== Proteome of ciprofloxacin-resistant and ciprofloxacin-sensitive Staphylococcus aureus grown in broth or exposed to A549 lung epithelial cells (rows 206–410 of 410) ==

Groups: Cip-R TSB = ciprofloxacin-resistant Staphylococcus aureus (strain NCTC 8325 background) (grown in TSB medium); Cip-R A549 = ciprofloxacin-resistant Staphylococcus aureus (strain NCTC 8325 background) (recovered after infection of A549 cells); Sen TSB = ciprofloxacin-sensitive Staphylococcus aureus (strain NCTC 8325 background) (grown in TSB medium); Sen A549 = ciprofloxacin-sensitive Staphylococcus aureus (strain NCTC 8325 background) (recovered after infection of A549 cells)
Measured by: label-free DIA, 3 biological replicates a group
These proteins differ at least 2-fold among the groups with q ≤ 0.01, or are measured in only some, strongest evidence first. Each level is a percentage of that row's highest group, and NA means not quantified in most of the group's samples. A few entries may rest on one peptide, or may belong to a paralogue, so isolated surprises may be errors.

argF (Ornithine carbamoyltransferase): Cip-R TSB = 32, Cip-R A549 = 90, Sen TSB = 20, Sen A549 = 100; SAOUHSC_01649 (Rhomboid family protein): Cip-R TSB = 34, Cip-R A549 = 95, Sen TSB = 37, Sen A549 = 100; SAOUHSC_02335 (YwpF protein): Cip-R TSB = 37, Cip-R A549 = 100, Sen TSB = 39, Sen A549 = 76; SAOUHSC_01981 (histidine kinase): Cip-R TSB = 46, Cip-R A549 = 100, Sen TSB = 33, Sen A549 = 99; SAOUHSC_00514 (NYN domain-containing protein): Cip-R TSB = 56, Cip-R A549 = 39, Sen TSB = 100, Sen A549 = 29; sarR (HTH-type transcriptional regulator SarR): Cip-R TSB = 22, Cip-R A549 = 19, Sen TSB = 40, Sen A549 = 100; metK (S-adenosylmethionine synthase): Cip-R TSB = 100, Cip-R A549 = 42, Sen TSB = 65, Sen A549 = 40; dabA (Probable inorganic carbon transporter subunit DabA): Cip-R TSB = 34, Cip-R A549 = 30, Sen TSB = 100, Sen A549 = 23; SAOUHSC_02373 (L-aspartate--L-methionine ligase): Cip-R TSB = 100, Cip-R A549 = 61, Sen TSB = 69, Sen A549 = 29; SAOUHSC_02585 (HTH deoR-type domain-containing protein): Cip-R TSB = 36, Cip-R A549 = 85, Sen TSB = 86, Sen A549 = 100; pyrE (Orotate phosphoribosyltransferase): Cip-R TSB = 100, Cip-R A549 = 53, Sen TSB = 35, Sen A549 = 69; pdxS (Pyridoxal 5'-phosphate synthase subunit PdxS): Cip-R TSB = 100, Cip-R A549 = 40, Sen TSB = 79, Sen A549 = 42; hslO (33 kDa chaperonin): Cip-R TSB = 100, Cip-R A549 = 42, Sen TSB = 87, Sen A549 = 43.
SAOUHSC_01450 (Amino acid permease): Cip-R TSB = NA, Cip-R A549 = 19, Sen TSB = 23, Sen A549 = 100; rocD (Ornithine aminotransferase): Cip-R TSB = 38, Cip-R A549 = 91, Sen TSB = 88, Sen A549 = 100; hssR (Heme response regulator HssR): Cip-R TSB = 61, Cip-R A549 = 100, Sen TSB = 24, Sen A549 = 100; eno (Enolase): Cip-R TSB = 49, Cip-R A549 = 100, Sen TSB = 45, Sen A549 = 77; SAOUHSC_01105 (succinate dehydrogenase): Cip-R TSB = 35, Cip-R A549 = 100, Sen TSB = 36, Sen A549 = 67; SAOUHSC_00975 (DoxX family protein): Cip-R TSB = 26, Cip-R A549 = 37, Sen TSB = 29, Sen A549 = 100; SAOUHSC_00847 (ABC transporter, ATP-binding protein, putative): Cip-R TSB = 100, Cip-R A549 = 41, Sen TSB = 93, Sen A549 = 47; trhO (tRNA uridine(34) hydroxylase): Cip-R TSB = 77, Cip-R A549 = 35, Sen TSB = 100, Sen A549 = 27; SAOUHSC_01610 (Bacilliredoxin SAOUHSC_01610): Cip-R TSB = 100, Cip-R A549 = 35, Sen TSB = 96, Sen A549 = 21; trpD (Anthranilate phosphoribosyltransferase): Cip-R TSB = 23, Cip-R A549 = 100, Sen TSB = NA, Sen A549 = NA; SAOUHSC_00848 (Fe-S cluster assembly protein SufD): Cip-R TSB = 100, Cip-R A549 = 49, Sen TSB = 82, Sen A549 = 40; SAOUHSC_00991 (Acyltransferase 3 domain-containing protein): Cip-R TSB = 100, Cip-R A549 = 61, Sen TSB = 66, Sen A549 = 39; gpmI (2,3-bisphosphoglycerate-independent phosphoglycerate mutase): Cip-R TSB = 47, Cip-R A549 = 100, Sen TSB = 42, Sen A549 = 89.
mcsB (Protein-arginine kinase): Cip-R TSB = 39, Cip-R A549 = 59, Sen TSB = 100, Sen A549 = 74; tuf (Elongation factor Tu): Cip-R TSB = 70, Cip-R A549 = 37, Sen TSB = 100, Sen A549 = 50; SAOUHSC_01493 (Small ribosomal subunit protein bS1): Cip-R TSB = 41, Cip-R A549 = 100, Sen TSB = 49, Sen A549 = 89; SAOUHSC_02753 (Membrane protein, putative): Cip-R TSB = 25, Cip-R A549 = 100, Sen TSB = 46, Sen A549 = 69; SAOUHSC_02442 (DUF2273 domain-containing protein): Cip-R TSB = 33, Cip-R A549 = 100, Sen TSB = 79, Sen A549 = 72; SAOUHSC_02713 (Aminotransferase class I/classII large domain-containing protein): Cip-R TSB = 100, Cip-R A549 = 27, Sen TSB = 98, Sen A549 = 53; SAOUHSC_02699 (Amino acid ABC transporter substrate-binding protein): Cip-R TSB = 100, Cip-R A549 = 67, Sen TSB = 82, Sen A549 = 44; SAOUHSC_02618 (ABC-2 type transporter transmembrane domain-containing protein): Cip-R TSB = 40, Cip-R A549 = 100, Sen TSB = 42, Sen A549 = 88; SAOUHSC_02698 (Amino acid ABC transproter, permease protein, putative): Cip-R TSB = 100, Cip-R A549 = 62, Sen TSB = 62, Sen A549 = 37; SAOUHSC_02680 (Nitrate reductase, beta subunit): Cip-R TSB = 34, Cip-R A549 = 100, Sen TSB = 35, Sen A549 = 100; SAOUHSC_02619 (ABC transporter domain-containing protein): Cip-R TSB = 43, Cip-R A549 = 100, Sen TSB = 45, Sen A549 = 68; bioB (Biotin synthase): Cip-R TSB = 26, Cip-R A549 = 54, Sen TSB = 63, Sen A549 = 100; rpmJ (Large ribosomal subunit protein bL36): Cip-R TSB = 100, Cip-R A549 = 40, Sen TSB = 47, Sen A549 = 45.
betA (Oxygen-dependent choline dehydrogenase): Cip-R TSB = NA, Cip-R A549 = 65, Sen TSB = 23, Sen A549 = 100; SAOUHSC_01317 (NERD domain-containing protein): Cip-R TSB = 46, Cip-R A549 = 96, Sen TSB = 43, Sen A549 = 100; SAOUHSC_01438 (Scaffold protein Nfu/NifU N-terminal domain-containing protein): Cip-R TSB = 100, Cip-R A549 = 33, Sen TSB = 74, Sen A549 = 44; SAOUHSC_01163 (Pseudouridine synthase): Cip-R TSB = 93, Cip-R A549 = 43, Sen TSB = 100, Sen A549 = 57; hisC (Histidinol-phosphate aminotransferase): Cip-R TSB = 41, Cip-R A549 = 99, Sen TSB = 76, Sen A549 = 100; SAOUHSC_01413 (Uncharacterized protein SAOUHSC_01413): Cip-R TSB = 73, Cip-R A549 = 42, Sen TSB = 100, Sen A549 = 50; glcB (PTS system glucoside-specific EIICBA component): Cip-R TSB = 47, Cip-R A549 = 100, Sen TSB = 60, Sen A549 = 99; SAOUHSC_00562 (pyridoxal kinase): Cip-R TSB = 97, Cip-R A549 = 40, Sen TSB = 100, Sen A549 = 67; SAOUHSC_01104 (succinate dehydrogenase): Cip-R TSB = 38, Cip-R A549 = 100, Sen TSB = 39, Sen A549 = 71; SAOUHSC_00532 (Putative pyridoxal phosphate-dependent acyltransferase): Cip-R TSB = 50, Cip-R A549 = 100, Sen TSB = 41, Sen A549 = 63; dnaB (Replicative helicase loading/DNA remodeling protein DnaB): Cip-R TSB = 30, Cip-R A549 = 100, Sen TSB = 45, Sen A549 = 52; SAOUHSC_01021 (ABC transporter domain-containing protein): Cip-R TSB = 100, Cip-R A549 = 62, Sen TSB = 84, Sen A549 = 41; ahpC (Alkyl hydroperoxide reductase C): Cip-R TSB = 78, Cip-R A549 = 36, Sen TSB = 100, Sen A549 = 48.
SAOUHSC_02690 (ZinT domain-containing protein): Cip-R TSB = 39, Cip-R A549 = 82, Sen TSB = 53, Sen A549 = 100; rlmH (Ribosomal RNA large subunit methyltransferase H): Cip-R TSB = 38, Cip-R A549 = 100, Sen TSB = 33, Sen A549 = 61; ebpS (Elastin-binding protein EbpS): Cip-R TSB = 40, Cip-R A549 = 100, Sen TSB = 40, Sen A549 = 41; scdA (Iron-sulfur cluster repair protein ScdA): Cip-R TSB = 38, Cip-R A549 = 68, Sen TSB = 47, Sen A549 = 100; SAOUHSC_00485 (Hypoxanthine phosphoribosyltransferase): Cip-R TSB = 97, Cip-R A549 = 46, Sen TSB = 100, Sen A549 = 73; SAOUHSC_02909 (Dihydroorotate dehydrogenase (quinone)): Cip-R TSB = 65, Cip-R A549 = 46, Sen TSB = 33, Sen A549 = 100; SAOUHSC_00244 (Uncharacterized protein): Cip-R TSB = 83, Cip-R A549 = 100, Sen TSB = 40, Sen A549 = 78; sodA (Superoxide dismutase [Mn] 1): Cip-R TSB = 96, Cip-R A549 = 51, Sen TSB = 100, Sen A549 = 32; acyP (Acylphosphatase): Cip-R TSB = 36, Cip-R A549 = 100, Sen TSB = 44, Sen A549 = 66; SAOUHSC_00774 (HD domain-containing protein): Cip-R TSB = 45, Cip-R A549 = 100, Sen TSB = 78, Sen A549 = 95; SAOUHSC_02546 (Molybdenum transport ATP-binding protein ModC, putative): Cip-R TSB = 48, Cip-R A549 = 93, Sen TSB = 40, Sen A549 = 100; SAOUHSC_02697 (Amino acid ABC transporter, ATP-binding protein, putative): Cip-R TSB = 100, Cip-R A549 = 69, Sen TSB = 81, Sen A549 = 44; dapA (4-hydroxy-tetrahydrodipicolinate synthase): Cip-R TSB = 36, Cip-R A549 = 100, Sen TSB = 64, Sen A549 = 84.
alaS (Alanine--tRNA ligase): Cip-R TSB = 45, Cip-R A549 = 100, Sen TSB = 42, Sen A549 = 68; SAOUHSC_00357 (HTH cro/C1-type domain-containing protein): Cip-R TSB = 61, Cip-R A549 = 38, Sen TSB = 100, Sen A549 = 44; SAOUHSC_02541 (Molybdopterin-guanine dinucleotide biosynthesis protein MobB): Cip-R TSB = 52, Cip-R A549 = 100, Sen TSB = 38, Sen A549 = 91; SAOUHSC_00749 (Fe/B12 periplasmic-binding domain-containing protein): Cip-R TSB = 45, Cip-R A549 = 33, Sen TSB = 100, Sen A549 = 67; rplM (Large ribosomal subunit protein uL13): Cip-R TSB = 100, Cip-R A549 = 43, Sen TSB = 75, Sen A549 = 51; SAOUHSC_02542 (Molybdopterin molybdenumtransferase): Cip-R TSB = 48, Cip-R A549 = 100, Sen TSB = 50, Sen A549 = 94; SAOUHSC_01650 (5-formyltetrahydrofolate cyclo-ligase): Cip-R TSB = 39, Cip-R A549 = 100, Sen TSB = 51, Sen A549 = 84; nfo (Probable endonuclease 4): Cip-R TSB = 86, Cip-R A549 = 43, Sen TSB = 100, Sen A549 = 55; SAOUHSC_02465 (Uncharacterized hydrolase SAOUHSC_02465): Cip-R TSB = 49, Cip-R A549 = 100, Sen TSB = 36, Sen A549 = 66; SAOUHSC_00610 (DUF1934 family protein): Cip-R TSB = 87, Cip-R A549 = 43, Sen TSB = 100, Sen A549 = 44; SAOUHSC_02768 (Staphylopine dehydrogenase CntM): Cip-R TSB = NA, Cip-R A549 = NA, Sen TSB = 35, Sen A549 = 100; prsA (Foldase protein PrsA): Cip-R TSB = 81, Cip-R A549 = 100, Sen TSB = 47, Sen A549 = 73; pyrB (Aspartate carbamoyltransferase catalytic subunit): Cip-R TSB = 100, Cip-R A549 = 59, Sen TSB = 44, Sen A549 = 98.
SAOUHSC_02923 (Amino acid permease): Cip-R TSB = 43, Cip-R A549 = 100, Sen TSB = 74, Sen A549 = 89; SAOUHSC_01624 (Biotin carboxyl carrier protein of acetyl-CoA carboxylase): Cip-R TSB = 100, Cip-R A549 = 53, Sen TSB = 94, Sen A549 = 39; SAOUHSC_00851 (Iron-sulfur cluster assembly SufBD family protein SAOUHSC_00851): Cip-R TSB = 100, Cip-R A549 = 66, Sen TSB = 80, Sen A549 = 50; arcA (Arginine deiminase): Cip-R TSB = 47, Cip-R A549 = 83, Sen TSB = 26, Sen A549 = 100; SAOUHSC_01430 (PTS system glucose-specific EIIA component): Cip-R TSB = 82, Cip-R A549 = 41, Sen TSB = 100, Sen A549 = 64; pgcA (Phosphoglucomutase): Cip-R TSB = 47, Cip-R A549 = 77, Sen TSB = 58, Sen A549 = 100; atpB (ATP synthase subunit a): Cip-R TSB = 63, Cip-R A549 = 100, Sen TSB = 46, Sen A549 = 95; rpiA (Ribose-5-phosphate isomerase A): Cip-R TSB = 54, Cip-R A549 = 100, Sen TSB = 46, Sen A549 = 96; SAOUHSC_01051 (DUF4064 domain-containing protein): Cip-R TSB = 35, Cip-R A549 = 70, Sen TSB = 43, Sen A549 = 100; queH (Epoxyqueuosine reductase QueH): Cip-R TSB = 96, Cip-R A549 = 100, Sen TSB = 44, Sen A549 = 74; carB (Carbamoyl phosphate synthase large chain): Cip-R TSB = 100, Cip-R A549 = 60, Sen TSB = 43, Sen A549 = 93; carA (Carbamoyl phosphate synthase small chain): Cip-R TSB = 100, Cip-R A549 = 46, Sen TSB = 38, Sen A549 = 85; SAOUHSC_01673 (PhoH-like protein): Cip-R TSB = 42, Cip-R A549 = 100, Sen TSB = 57, Sen A549 = 92.
SAOUHSC_02145 (Uncharacterized protein): Cip-R TSB = 58, Cip-R A549 = 100, Sen TSB = 39, Sen A549 = 42; queC (7-cyano-7-deazaguanine synthase): Cip-R TSB = 100, Cip-R A549 = 45, Sen TSB = 44, Sen A549 = 54; SAOUHSC_01258 (DUF3388 domain-containing protein): Cip-R TSB = 40, Cip-R A549 = 100, Sen TSB = 38, Sen A549 = 57; SAOUHSC_01717 (U32 family peptidase): Cip-R TSB = 100, Cip-R A549 = 47, Sen TSB = 56, Sen A549 = 51; hchA (Protein/nucleic acid deglycase HchA): Cip-R TSB = 74, Cip-R A549 = 48, Sen TSB = 100, Sen A549 = 61; SAOUHSC_02301 (SigmaB regulation protein RsbU, putative): Cip-R TSB = 57, Cip-R A549 = 100, Sen TSB = 50, Sen A549 = 96; SAOUHSC_00879 (Probable cytosol aminopeptidase): Cip-R TSB = 49, Cip-R A549 = 100, Sen TSB = 49, Sen A549 = 74; SAOUHSC_00862 (DUF1027 domain-containing protein): Cip-R TSB = 88, Cip-R A549 = 47, Sen TSB = 100, Sen A549 = 54; SAOUHSC_00454 (DNA polymerase III subunit delta'): Cip-R TSB = 32, Cip-R A549 = 100, Sen TSB = 29, Sen A549 = 34; SAOUHSC_00973 (Uncharacterized protein): Cip-R TSB = 84, Cip-R A549 = 100, Sen TSB = 44, Sen A549 = 43; SAOUHSC_00830 (N-acetyltransferase domain-containing protein): Cip-R TSB = 39, Cip-R A549 = 100, Sen TSB = 64, Sen A549 = 100; SAOUHSC_00319 (Luciferase-like domain-containing protein): Cip-R TSB = 43, Cip-R A549 = 100, Sen TSB = 74, Sen A549 = 91; pyrF (Orotidine 5'-phosphate decarboxylase): Cip-R TSB = 100, Cip-R A549 = 40, Sen TSB = 50, Sen A549 = 54.
deoC (Deoxyribose-phosphate aldolase): Cip-R TSB = 100, Cip-R A549 = 50, Sen TSB = 93, Sen A549 = 45; SAOUHSC_02555 (Acyl-CoA dehydrogenase C-terminal domain-containing protein): Cip-R TSB = 100, Cip-R A549 = 68, Sen TSB = 90, Sen A549 = 50; SAOUHSC_00720 (6-carboxy-5,6,7,8-tetrahydropterin synthase): Cip-R TSB = 100, Cip-R A549 = 37, Sen TSB = 63, Sen A549 = 57; tenA (Aminopyrimidine aminohydrolase): Cip-R TSB = 100, Cip-R A549 = 34, Sen TSB = 49, Sen A549 = 46; SAOUHSC_01580 (Phi PVL ORF 30-like protein): Cip-R TSB = NA, Cip-R A549 = 18, Sen TSB = 100, Sen A549 = 81; hptR (Transcriptional regulatory protein HptR): Cip-R TSB = 46, Cip-R A549 = 86, Sen TSB = 45, Sen A549 = 100; SAOUHSC_00074 (Periplasmic binding protein, putative): Cip-R TSB = 51, Cip-R A549 = 37, Sen TSB = 100, Sen A549 = 67; ltaS (Lipoteichoic acid synthase): Cip-R TSB = 100, Cip-R A549 = 54, Sen TSB = 76, Sen A549 = 48; pyrC (Dihydroorotase): Cip-R TSB = 100, Cip-R A549 = 53, Sen TSB = 46, Sen A549 = 82; SAOUHSC_01366 (Anthranilate synthase component 1): Cip-R TSB = 100, Cip-R A549 = 34, Sen TSB = 89, Sen A549 = 30; groEL (Chaperonin GroEL): Cip-R TSB = 60, Cip-R A549 = 45, Sen TSB = 100, Sen A549 = 61; azoR (FMN-dependent NADH:quinone oxidoreductase): Cip-R TSB = 94, Cip-R A549 = 36, Sen TSB = 100, Sen A549 = 49; aldA (Putative aldehyde dehydrogenase AldA): Cip-R TSB = 31, Cip-R A549 = 74, Sen TSB = 100, Sen A549 = 67.
SAOUHSC_00686 (Uncharacterized protein): Cip-R TSB = 46, Cip-R A549 = 56, Sen TSB = 100, Sen A549 = 41; acpP (Acyl carrier protein): Cip-R TSB = 100, Cip-R A549 = 44, Sen TSB = 91, Sen A549 = 86; SAOUHSC_02660 (Magnesium transporter CorA family protein): Cip-R TSB = 56, Cip-R A549 = 49, Sen TSB = 100, Sen A549 = 31; dltD (Protein DltD): Cip-R TSB = 47, Cip-R A549 = 89, Sen TSB = 47, Sen A549 = 100; dapB (4-hydroxy-tetrahydrodipicolinate reductase): Cip-R TSB = 41, Cip-R A549 = 100, Sen TSB = 76, Sen A549 = 81; sodM (Superoxide dismutase [Mn/Fe] 2): Cip-R TSB = 41, Cip-R A549 = 36, Sen TSB = 100, Sen A549 = 71; SAOUHSC_00578 (diphosphomevalonate decarboxylase): Cip-R TSB = 100, Cip-R A549 = 55, Sen TSB = 68, Sen A549 = 47; SAOUHSC_02629 (Quinolone resistance protein NorB): Cip-R TSB = 100, Cip-R A549 = 70, Sen TSB = 75, Sen A549 = 44; aldH1 (4,4'-diaponeurosporen-aldehyde dehydrogenase): Cip-R TSB = 49, Cip-R A549 = 100, Sen TSB = 56, Sen A549 = 86; SAOUHSC_02662 (PTS system sucrose-specific IIBC component): Cip-R TSB = 46, Cip-R A549 = 100, Sen TSB = 70, Sen A549 = 84; msrB (Peptide methionine sulfoxide reductase MsrB): Cip-R TSB = 52, Cip-R A549 = 34, Sen TSB = 89, Sen A549 = 100; dtd (D-aminoacyl-tRNA deacylase): Cip-R TSB = 64, Cip-R A549 = 35, Sen TSB = 100, Sen A549 = 62; SAOUHSC_02364 (HTH hxlR-type domain-containing protein): Cip-R TSB = 100, Cip-R A549 = 34, Sen TSB = 68, Sen A549 = 62.
isdC (Iron-regulated surface determinant protein C): Cip-R TSB = 71, Cip-R A549 = 36, Sen TSB = 100, Sen A549 = 55; SAOUHSC_02130 (NETI motif-containing protein): Cip-R TSB = NA, Cip-R A549 = 62, Sen TSB = 100, Sen A549 = 35; SAOUHSC_01998 (Hydroxyacid dehydrogenase): Cip-R TSB = 41, Cip-R A549 = 100, Sen TSB = 41, Sen A549 = 77; mscL (Large-conductance mechanosensitive channel): Cip-R TSB = 50, Cip-R A549 = 100, Sen TSB = 43, Sen A549 = 74; SAOUHSC_01264 (Uncharacterized protein): Cip-R TSB = 38, Cip-R A549 = 50, Sen TSB = 100, Sen A549 = 36; SAOUHSC_02090 (Conserved hypothetical phage protein): Cip-R TSB = 78, Cip-R A549 = 62, Sen TSB = 36, Sen A549 = 100; SAOUHSC_02134 (Nitric oxide synthase oxygenase): Cip-R TSB = 44, Cip-R A549 = 85, Sen TSB = 67, Sen A549 = 100; SAOUHSC_00490 (7,8-dihydroneopterin aldolase): Cip-R TSB = 100, Cip-R A549 = 48, Sen TSB = 90, Sen A549 = 52; SAOUHSC_01477 (Zinc metallopeptidase): Cip-R TSB = 67, Cip-R A549 = 58, Sen TSB = 100, Sen A549 = 43; rpsH (Small ribosomal subunit protein uS8): Cip-R TSB = 100, Cip-R A549 = 50, Sen TSB = 78, Sen A549 = 58; panB (3-methyl-2-oxobutanoate hydroxymethyltransferase): Cip-R TSB = 100, Cip-R A549 = 48, Sen TSB = 76, Sen A549 = 54; rpmI (Large ribosomal subunit protein bL35): Cip-R TSB = 61, Cip-R A549 = 100, Sen TSB = 45, Sen A549 = 66; SAOUHSC_00060 (PhoU domain-containing protein): Cip-R TSB = 34, Cip-R A549 = 42, Sen TSB = 45, Sen A549 = 100.
SAOUHSC_00553 (3-hexulose-6-phosphate synthase): Cip-R TSB = 65, Cip-R A549 = 43, Sen TSB = 100, Sen A549 = 40; uppP (Undecaprenyl-diphosphatase): Cip-R TSB = 100, Cip-R A549 = 98, Sen TSB = 39, Sen A549 = 73; SAOUHSC_00190 (GP-PDE domain-containing protein): Cip-R TSB = 41, Cip-R A549 = 39, Sen TSB = 92, Sen A549 = 100; mtlD (Mannitol-1-phosphate 5-dehydrogenase): Cip-R TSB = 39, Cip-R A549 = 100, Sen TSB = 73, Sen A549 = 64; SAOUHSC_00730 (DNA helicase RecQ): Cip-R TSB = 100, Cip-R A549 = 45, Sen TSB = 67, Sen A549 = 50; SAOUHSC_01027 (DUF697 domain-containing protein): Cip-R TSB = 46, Cip-R A549 = 100, Sen TSB = 76, Sen A549 = 67; fda (Fructose-bisphosphate aldolase class 1): Cip-R TSB = 49, Cip-R A549 = 53, Sen TSB = 100, Sen A549 = 66; clpC (ATP-dependent Clp protease ATP-binding subunit ClpC): Cip-R TSB = 48, Cip-R A549 = 49, Sen TSB = 100, Sen A549 = 59; rpmC (Large ribosomal subunit protein uL29): Cip-R TSB = 100, Cip-R A549 = 49, Sen TSB = 90, Sen A549 = 54; SAOUHSC_01877 (Radical SAM core domain-containing protein): Cip-R TSB = 100, Cip-R A549 = 42, Sen TSB = 70, Sen A549 = 59; tarI' (Ribitol-5-phosphate cytidylyltransferase 2): Cip-R TSB = 35, Cip-R A549 = 47, Sen TSB = 38, Sen A549 = 100; SAOUHSC_01425 (N-acetyltransferase domain-containing protein): Cip-R TSB = 76, Cip-R A549 = 48, Sen TSB = 100, Sen A549 = 66; SAOUHSC_01716 (Peptidase family U32 C-terminal domain-containing protein): Cip-R TSB = 100, Cip-R A549 = 49, Sen TSB = 51, Sen A549 = 48.
SAOUHSC_01798 (Glucosyltransferase): Cip-R TSB = NA, Cip-R A549 = 100, Sen TSB = NA, Sen A549 = 35; SAOUHSC_00906 (Uncharacterized protein SAOUHSC_00906): Cip-R TSB = 60, Cip-R A549 = 48, Sen TSB = 100, Sen A549 = 69; asp1 (Accessory Sec system protein Asp1): Cip-R TSB = 100, Cip-R A549 = 84, Sen TSB = 44, Sen A549 = 91; SAOUHSC_00617 (Uncharacterized protein): Cip-R TSB = 46, Cip-R A549 = 58, Sen TSB = 95, Sen A549 = 100; SAOUHSC_01070 (YlbF family regulator): Cip-R TSB = 100, Cip-R A549 = 44, Sen TSB = 88, Sen A549 = 65; ptpA (Low molecular weight protein-tyrosine-phosphatase PtpA): Cip-R TSB = 70, Cip-R A549 = 45, Sen TSB = 100, Sen A549 = 74; SAOUHSC_00974 (Glycosyl transferase, group 1): Cip-R TSB = 100, Cip-R A549 = 93, Sen TSB = 47, Sen A549 = 47; SAOUHSC_00800 (DUF2127 domain-containing protein): Cip-R TSB = 49, Cip-R A549 = 79, Sen TSB = 59, Sen A549 = 100; SAOUHSC_02387 (NAD(P)-binding domain-containing protein): Cip-R TSB = 49, Cip-R A549 = 92, Sen TSB = 100, Sen A549 = 67; SAOUHSC_01665 (CBS domain protein): Cip-R TSB = 45, Cip-R A549 = 100, Sen TSB = 61, Sen A549 = 98; trmD (tRNA (guanine-N(1)-)-methyltransferase): Cip-R TSB = 91, Cip-R A549 = 48, Sen TSB = 100, Sen A549 = 57; SAOUHSC_00287 (Putative hemin import ATP-binding protein HrtA): Cip-R TSB = 56, Cip-R A549 = 100, Sen TSB = 44, Sen A549 = 58; SAOUHSC_01456 (PepSY domain-containing protein): Cip-R TSB = 100, Cip-R A549 = 72, Sen TSB = 52, Sen A549 = 43.
menE (2-succinylbenzoate--CoA ligase): Cip-R TSB = 100, Cip-R A549 = 89, Sen TSB = 41, Sen A549 = 75; SAOUHSC_02129 (Staphostatin A domain-containing protein): Cip-R TSB = 44, Cip-R A549 = 73, Sen TSB = 57, Sen A549 = 100; nrdI (Protein NrdI): Cip-R TSB = 46, Cip-R A549 = 64, Sen TSB = 58, Sen A549 = 100; SAOUHSC_00542 (Cof-type HAD-IIB family hydrolase): Cip-R TSB = 65, Cip-R A549 = 49, Sen TSB = 100, Sen A549 = 81; arlS (Signal transduction histidine-protein kinase ArlS): Cip-R TSB = 52, Cip-R A549 = 100, Sen TSB = 48, Sen A549 = 66; SAOUHSC_00663 (N-acetyltransferase domain-containing protein): Cip-R TSB = 53, Cip-R A549 = 100, Sen TSB = 45, Sen A549 = 41; SAOUHSC_02740 (Quinolone resistance protein NorB): Cip-R TSB = 40, Cip-R A549 = 71, Sen TSB = 61, Sen A549 = 100; gtfB (UDP-N-acetylglucosamine--peptide N-acetylglucosaminyltransferase stabilizing protein GtfB): Cip-R TSB = 42, Cip-R A549 = 73, Sen TSB = 100, Sen A549 = 100; SAOUHSC_00646 (Penicillin-binding protein 4, putative): Cip-R TSB = 100, Cip-R A549 = 94, Sen TSB = 69, Sen A549 = 45; SAOUHSC_02385 (Mannose-6-phosphate isomerase): Cip-R TSB = 67, Cip-R A549 = 45, Sen TSB = 95, Sen A549 = 100; SAOUHSC_02099 (Sensor protein VraS): Cip-R TSB = 73, Cip-R A549 = 100, Sen TSB = 46, Sen A549 = 63; SAOUHSC_02587 (CAAX prenyl protease 2/Lysostaphin resistance protein A-like domain-containing protein): Cip-R TSB = 100, Cip-R A549 = 92, Sen TSB = 44, Sen A549 = 78; SAOUHSC_00426 (Lipoprotein): Cip-R TSB = 50, Cip-R A549 = 78, Sen TSB = 100, Sen A549 = 80.
SAOUHSC_00548 (Glycosyl transferase family 1 domain-containing protein): Cip-R TSB = 44, Cip-R A549 = 70, Sen TSB = 57, Sen A549 = 100; SAOUHSC_00297 (MurR/RpiR family transcriptional regulator): Cip-R TSB = 43, Cip-R A549 = 100, Sen TSB = 68, Sen A549 = 90; trxA (Thioredoxin): Cip-R TSB = 92, Cip-R A549 = 43, Sen TSB = 100, Sen A549 = 66; SAOUHSC_00547 (Glycosyl transferase family 1 domain-containing protein): Cip-R TSB = 47, Cip-R A549 = 60, Sen TSB = 77, Sen A549 = 100; SAOUHSC_00957 (TerC family protein): Cip-R TSB = 46, Cip-R A549 = 100, Sen TSB = 48, Sen A549 = 90; SAOUHSC_02244 (Probable succinyl-diaminopimelate desuccinylase): Cip-R TSB = 44, Cip-R A549 = 99, Sen TSB = 74, Sen A549 = 100; SAOUHSC_00182 (Isoprenylcysteine carboxyl methyltransferase family protein): Cip-R TSB = 91, Cip-R A549 = 49, Sen TSB = 100, Sen A549 = 89; rbsD (D-ribose pyranase): Cip-R TSB = NA, Cip-R A549 = 100, Sen TSB = 45, Sen A549 = 49; SAOUHSC_02654 (Ferredoxin--NADP reductase): Cip-R TSB = 77, Cip-R A549 = 49, Sen TSB = 100, Sen A549 = 57; SAOUHSC_02425 (UPF0457 protein SAOUHSC_02425): Cip-R TSB = NA, Cip-R A549 = 100, Sen TSB = 100, Sen A549 = 47; SAOUHSC_01721 (UPF0297 protein SAOUHSC_01721): Cip-R TSB = 62, Cip-R A549 = 47, Sen TSB = 100, Sen A549 = 71; SAOUHSC_00755 (Bacillithiol system redox-active protein YtxJ): Cip-R TSB = 76, Cip-R A549 = 44, Sen TSB = 100, Sen A549 = NA; SAOUHSC_01468 (YpoC-like domain-containing protein): Cip-R TSB = 91, Cip-R A549 = 56, Sen TSB = 100, Sen A549 = 47.
SAOUHSC_00569 (APC family permease): Cip-R TSB = 46, Cip-R A549 = 64, Sen TSB = 100, Sen A549 = 70; SAOUHSC_00946 (RCK C-terminal domain-containing protein): Cip-R TSB = 65, Cip-R A549 = 100, Sen TSB = 47, Sen A549 = 83; SAOUHSC_01882 (Serine aminopeptidase S33 domain-containing protein): Cip-R TSB = 80, Cip-R A549 = 100, Sen TSB = 49, Sen A549 = 73; gpsB (Cell cycle protein GpsB): Cip-R TSB = 62, Cip-R A549 = 47, Sen TSB = 100, Sen A549 = 51; SAOUHSC_00336 (Probable acetyl-CoA acyltransferase): Cip-R TSB = 91, Cip-R A549 = 49, Sen TSB = 100, Sen A549 = 93; pyrR (Bifunctional protein PyrR): Cip-R TSB = 73, Cip-R A549 = 50, Sen TSB = 65, Sen A549 = 100; icaR (Biofilm operon icaADBC HTH-type negative transcriptional regulator IcaR): Cip-R TSB = 51, Cip-R A549 = 100, Sen TSB = 48, Sen A549 = 84; mprF (Phosphatidylglycerol lysyltransferase): Cip-R TSB = 50, Cip-R A549 = 94, Sen TSB = 49, Sen A549 = 100; SAOUHSC_00327 (FTR1 family iron permease): Cip-R TSB = 100, Cip-R A549 = 89, Sen TSB = NA, Sen A549 = 52; SAOUHSC_00088 (NAD-dependent epimerase/dehydratase domain-containing protein): Cip-R TSB = 100, Cip-R A549 = 90, Sen TSB = NA, Sen A549 = NA.